Protein profiles of human hTERT-HPNE pancreatic duct cells and the BxPC-3 and PANC-1 pancreatic cancer lines

Whole-cell lysates were compared across three human cultured lines: hTERT-HPNE, a pancreatic duct-derived line immortalized with telomerase and used as a non-malignant reference, and two pancreatic adenocarcinoma lines, BxPC-3 and PANC-1. Proteins were measured by label-free shotgun mass spectrometry and estimated from spectral counts, a semiquantitative measure. The study looked for proteins that differ between cancer and normal duct cells and might also be detectable in blood.

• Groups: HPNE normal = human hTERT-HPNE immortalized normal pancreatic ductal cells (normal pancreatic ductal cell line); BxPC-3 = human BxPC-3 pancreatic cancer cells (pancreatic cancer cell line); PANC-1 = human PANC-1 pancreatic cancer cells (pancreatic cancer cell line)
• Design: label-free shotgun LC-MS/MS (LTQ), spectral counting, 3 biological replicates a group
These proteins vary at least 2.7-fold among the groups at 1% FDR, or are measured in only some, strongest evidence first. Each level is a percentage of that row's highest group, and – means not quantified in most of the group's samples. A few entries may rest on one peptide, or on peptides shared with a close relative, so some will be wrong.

• VIM (Vimentin) [P08670] | HPNE normal = 99, BxPC-3 = 8, PANC-1 = 100
• KRT18 (Keratin, type I cytoskeletal 18) [P05783] | HPNE normal = 8, BxPC-3 = 100, PANC-1 = 85
• ANXA1 (Annexin A1) [P04083] | HPNE normal = 88, BxPC-3 = 100, PANC-1 = 8
• FLNA (Filamin-A) [P21333] | HPNE normal = 96, BxPC-3 = 100, PANC-1 = 14
• KRT7 (Keratin, type II cytoskeletal 7) [P08729] | HPNE normal = 18, BxPC-3 = 100, PANC-1 = 25
• KRT8 (Keratin, type II cytoskeletal 8) [P05787] | HPNE normal = 21, BxPC-3 = 100, PANC-1 = 96
• SERPINH1 (Serpin H1) [P50454] | HPNE normal = 58, BxPC-3 = 100, PANC-1 = 14
• AHNAK (Neuroblast differentiation-associated protein AHNAK) [Q09666] | HPNE normal = 100, BxPC-3 = 26, PANC-1 = 63
• MYH9 (Myosin-9) [P35579] | HPNE normal = 100, BxPC-3 = 51, PANC-1 = 29
• HSPD1 (60 kDa heat shock protein, mitochondrial) [P10809] | HPNE normal = 34, BxPC-3 = 80, PANC-1 = 100
• LGALS1 (Galectin-1) [P09382] | HPNE normal = 100, BxPC-3 = 31, PANC-1 = 64

Cytokeratins 8 and 18 are low in hTERT-HPNE and high in both cancer lines, and vimentin is high in hTERT-HPNE and PANC-1 but low in BxPC-3, which matches the more epithelial character of BxPC-3. Annexin A1, filamin-A and serpin H1 (the collagen chaperone HSP47) are low in PANC-1, while keratin 7 peaks in BxPC-3. Because hTERT-HPNE is low in the duct keratins 7, 8 and 18 and high in vimentin, it is a less epithelial reference than normal duct cells. Each group is a single cell line, so its three replicates are repeat experiments on that line rather than independent samples. hTERT-HPNE was grown in a different medium from the cancer lines, so some differences may reflect culture conditions as well as malignancy.